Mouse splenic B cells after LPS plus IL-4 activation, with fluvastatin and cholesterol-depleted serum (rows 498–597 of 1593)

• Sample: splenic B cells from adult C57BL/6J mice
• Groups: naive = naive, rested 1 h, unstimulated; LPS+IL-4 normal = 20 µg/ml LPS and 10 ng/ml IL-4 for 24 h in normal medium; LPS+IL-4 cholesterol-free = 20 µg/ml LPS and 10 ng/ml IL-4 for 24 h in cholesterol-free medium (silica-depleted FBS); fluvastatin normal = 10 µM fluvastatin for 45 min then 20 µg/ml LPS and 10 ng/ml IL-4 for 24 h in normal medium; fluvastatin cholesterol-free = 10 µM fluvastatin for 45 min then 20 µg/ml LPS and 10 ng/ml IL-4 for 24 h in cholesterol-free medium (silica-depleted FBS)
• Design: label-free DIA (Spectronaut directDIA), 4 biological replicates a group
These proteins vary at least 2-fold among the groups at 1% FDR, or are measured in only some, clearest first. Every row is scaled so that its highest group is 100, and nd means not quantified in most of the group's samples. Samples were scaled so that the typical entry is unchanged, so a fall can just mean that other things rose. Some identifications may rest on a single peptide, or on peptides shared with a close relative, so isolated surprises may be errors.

| gene name | protein name | naive | LPS+IL-4 normal | LPS+IL-4 cholesterol-free | fluvastatin normal | fluvastatin cholesterol-free |
| --- | --- | --- | --- | --- | --- | --- |
| Ets1 | Protein C-ets-1 | 100 | 47 | 40 | 60 | 37 |
| Etf1 | Eukaryotic peptide chain release factor subunit 1 | 42 | 94 | 100 | 90 | 88 |
| Ikzf3 | Zinc finger protein Aiolos | 100 | 36 | 30 | 38 | 33 |
| Klf13 | Krueppel-like factor 13 | 100 | 37 | 25 | 59 | 39 |
| Nudt19 | Acyl-coenzyme A diphosphatase NUDT19 | 12 | 53 | 100 | 85 | nd |
| Nle1 | Notchless protein homolog 1 | 41 | 90 | 98 | 86 | 100 |
| Znf608 | Zinc finger protein 608 | 30 | 60 | 65 | 84 | 100 |
| Ifrd1 | Interferon-related developmental regulator 1 | 23 | 74 | 94 | 100 | 86 |
| Mapk11 | Mitogen-activated protein kinase 11 | 100 | 48 | 22 | 88 | 37 |
| Acly | ATP-citrate synthase | 50 | 64 | 87 | 99 | 100 |
| Dsn1 | Kinetochore-associated protein DSN1 homolog | 18 | 84 | 100 | 56 | 37 |
| Ppp1r16b | Protein phosphatase 1 regulatory inhibitor subunit 16B | 32 | 100 | 100 | 20 | 19 |
| Eef1a1 | Elongation factor 1-alpha 1 | 41 | 98 | 100 | 97 | 81 |
| Ampd2 | AMP deaminase 2 | 39 | 100 | 99 | 78 | 75 |
| Pex13 | Peroxisomal membrane protein PEX13 | 17 | 71 | 64 | 60 | 100 |
| Rpl35 | Large ribosomal subunit protein uL29 | 34 | 100 | 93 | 85 | 83 |
| Fcrl5 | Fc receptor-like protein 5 | 28 | 100 | 70 | 52 | 67 |
| Nudt9 | ADP-ribose pyrophosphatase, mitochondrial | 23 | 98 | 100 | 76 | 72 |
| Isg15 | Ubiquitin-like protein ISG15 | 32 | 97 | 100 | 62 | 46 |
| Eif3f | Eukaryotic translation initiation factor 3 subunit F | 34 | 100 | 90 | 78 | 59 |
| Sumf1 | Formylglycine-generating enzyme | 26 | 82 | 90 | 85 | 100 |
| Rab35 | Ras-related protein Rab-35 | 41 | 100 | 87 | 76 | 64 |
| Pcna | Proliferating cell nuclear antigen | 39 | 100 | 100 | 79 | 72 |
| Pum3 | Pumilio homolog 3 | 45 | 82 | 99 | 77 | 100 |
| Mcl1 | Induced myeloid leukemia cell differentiation protein Mcl-1 homolog | 40 | 79 | 86 | 86 | 100 |
| Dnajc7 | DnaJ homolog subfamily C member 7 | 50 | 93 | 93 | 92 | 100 |
| Mideas | A0A1Y7Mitotic deacetylase associated SANT domain protein | 100 | 42 | 45 | 50 | 45 |
| Pml | Protein PML | 100 | 43 | 41 | 52 | 58 |
| Ikbke | Inhibitor of nuclear factor kappa-B kinase subunit epsilon | 11 | 68 | 85 | 100 | 89 |
| Fam111a | Serine protease FAM111A | nd | 89 | 100 | 54 | 15 |
| Hspa9 | Stress-70 protein, mitochondrial | 49 | 70 | 78 | 70 | 100 |
| Cep85 | Centrosomal protein of 85 kDa | 14 | 47 | 61 | 47 | 100 |
| Ppp1r14b | Protein phosphatase 1 regulatory subunit 14B | 28 | 100 | 91 | 93 | 85 |
| Acaa2 | 3-ketoacyl-CoA thiolase, mitochondrial | 100 | 40 | 40 | 48 | 59 |
| Akap12 | A-kinase anchor protein 12 | 100 | 50 | 37 | 52 | 39 |
| Grap2 | GRB2-related adaptor protein 2 | 100 | 55 | 36 | 54 | 33 |
| Elp5 | Elongator complex protein 5 | 28 | 89 | 100 | 75 | 60 |
| Trap1 | Heat shock protein 75 kDa, mitochondrial | 42 | 87 | 100 | 75 | 77 |
| Calcoco1 | Calcium-binding and coiled-coil domain-containing protein 1 | 42 | 46 | 25 | 100 | 83 |
| Alas1 | 5-aminolevulinate synthase, non-specific, mitochondrial | 19 | 79 | 100 | 62 | 56 |
| Txndc15 | Thioredoxin domain-containing protein 15 | 27 | 82 | 100 | 74 | 95 |
| H2-Ab1 | H-2 class II histocompatibility antigen, A beta chain | 43 | 100 | 72 | 88 | 77 |
| B3gnt8 | UDP-GlcNAc:betaGal beta-1,3-N-acetylglucosaminyltransferase 8 | 100 | nd | 11 | 18 | 26 |
| Srpra | Signal recognition particle receptor subunit alpha | 48 | 86 | 87 | 82 | 100 |
| Topbp1 | DNA topoisomerase 2-binding protein 1 | 25 | 88 | 100 | 81 | 68 |
| Vhl | von Hippel-Lindau disease tumor suppressor | 12 | 100 | 94 | 90 | 41 |
| Ahnak | E9AHNAK nucleoprotein (desmoyokin) | 100 | 35 | 32 | 59 | 44 |
| Tpcn1 | Two pore calcium channel protein 1 | 100 | 18 | 30 | 45 | 34 |
| Csrp1 | Cysteine and glycine-rich protein 1 | 100 | 57 | 48 | 57 | 43 |
| Paat | ATPase PAAT | 27 | 88 | 100 | 85 | 86 |
| Septin9 | Septin-9 | 100 | 59 | 51 | 54 | 40 |
| Traf7 | E3 ubiquitin-protein ligase TRAF7 | 25 | 86 | 100 | 79 | 66 |
| Txnrd1 | Thioredoxin reductase 1, cytoplasmic | 41 | 100 | 87 | 92 | 71 |
| Gigyf2 | GRB10-interacting GYF protein 2 | 43 | 97 | 96 | 92 | 100 |
| Txlna | Alpha-taxilin | 31 | 100 | 94 | 88 | 92 |
| Sil1 | Nucleotide exchange factor SIL1 | 26 | 92 | 100 | 92 | 88 |
| E2f4 | Transcription factor E2F4 | 39 | 100 | 95 | 68 | 56 |
| Umps | Uridine 5'-monophosphate synthase | 42 | 95 | 100 | 74 | 71 |
| Kctd12 | BTB/POZ domain-containing protein KCTD12 | 100 | 47 | 44 | 54 | 44 |
| Urb1 | Nucleolar pre-ribosomal-associated protein 1 | 43 | 87 | 93 | 78 | 100 |
| Polr1b | DNA-directed RNA polymerase I subunit RPA2 | 31 | 85 | 100 | 77 | 100 |
| Hint1 | Adenosine 5'-monophosphoramidase HINT1 | 40 | 100 | 83 | 70 | 49 |
| Lrrk2 | Leucine-rich repeat serine/threonine-protein kinase 2 | 100 | 33 | 28 | 41 | 42 |
| Sfr1 | Swi5-dependent recombination DNA repair protein 1 homolog | 42 | 88 | 100 | 78 | 80 |
| H1-5 | Histone H1.5 | 100 | 38 | 39 | 44 | 55 |
| Vim | Vimentin | 100 | 42 | 40 | 61 | 71 |
| Mpst | 3-mercaptopyruvate sulfurtransferase | 100 | 48 | 46 | 40 | 38 |
| Rgs14 | Regulator of G-protein signaling 14 | 100 | 47 | 40 | 50 | 35 |
| Mms22l | Protein MMS22-like | 14 | 87 | 100 | 46 | 34 |
| Trim32 | E3 ubiquitin-protein ligase TRIM32 | 30 | 100 | 91 | 79 | 40 |
| Cplx2 | Complexin-2 | 100 | 20 | 23 | 24 | nd |
| Sufu | Suppressor of fused homolog | 16 | 85 | 100 | 40 | 18 |
| Nom1 | Nucleolar MIF4G domain-containing protein 1 | 40 | 82 | 92 | 73 | 100 |
| Polr2d | DNA-directed RNA polymerase II subunit RPB4 | 56 | 100 | 27 | 30 | nd |
| Fgd3 | FYVE, RhoGEF and PH domain-containing protein 3 | 100 | 42 | 40 | 52 | 49 |
| Rps6ka4 | Ribosomal protein S6 kinase alpha-4 | 100 | 43 | 40 | 47 | 39 |
| Tubb2b | Tubulin beta-2B chain | 36 | 25 | 26 | 100 | 66 |
| Pbk | Lymphokine-activated killer T-cell-originated protein kinase | nd | 100 | 97 | 35 | 21 |
| Lyar | Cell growth-regulating nucleolar protein | 41 | 83 | 100 | 76 | 83 |
| Add1 | Alpha-adducin | 100 | 46 | 43 | 62 | 52 |
| Nudcd3 | NudC domain-containing protein 3 | 44 | 96 | 100 | 96 | 83 |
| Nsun2 | RNA cytosine C(5)-methyltransferase NSUN2 | 45 | 91 | 100 | 85 | 88 |
| Map1lc3b | Microtubule-associated protein 1 light chain 3 beta | 27 | 67 | 59 | 93 | 100 |
| Ifi30 | Gamma-interferon-inducible lysosomal thiol reductase | 26 | 100 | 70 | 73 | 72 |
| Acat2 | Acetyl-CoA acetyltransferase, cytosolic | 42 | 57 | 87 | 100 | 100 |
| Cct2 | T-complex protein 1 subunit beta | 47 | 97 | 100 | 89 | 82 |
| Q3TTL0 | Uncharacterized protein C3orf38 homolog | 14 | 100 | 64 | 35 | 27 |
| Trim59 | Tripartite motif-containing protein 59 | 100 | nd | 12 | 31 | nd |
| Pclaf | PCNA-associated factor | 10 | 100 | 99 | 63 | 27 |
| Aldh6a1 | Methylmalonate-semialdehyde/malonate-semialdehyde dehydrogenase [acylating], mitochondrial | 100 | 36 | 36 | 31 | 45 |
| Cryl1 | Lambda-crystallin homolog | 100 | 45 | 41 | 46 | 36 |
| Itgb1 | Integrin beta-1 | 43 | 92 | 100 | 95 | 95 |
| Abcb6 | ATP-binding cassette sub-family B member 6 | 25 | 79 | 88 | 86 | 100 |
| Ddx3y | ATP-dependent RNA helicase DDX3Y | 37 | 96 | 92 | 98 | 100 |
| Timm23 | Mitochondrial import inner membrane translocase subunit Tim23 | 40 | 77 | 90 | 78 | 100 |
| Dnaja1 | DnaJ homolog subfamily A member 1 | 46 | 89 | 100 | 85 | 91 |
| Ybx1 | Y-box-binding protein 1 | 39 | 100 | 99 | 99 | 86 |
| Bend3 | BEN domain-containing protein 3 | 24 | 93 | 100 | 69 | 76 |
| Reep3 | Receptor expression-enhancing protein 3 | 39 | 100 | 97 | 90 | 99 |
| Bag6 | Large proline-rich protein BAG6 | 50 | 100 | 95 | 88 | 89 |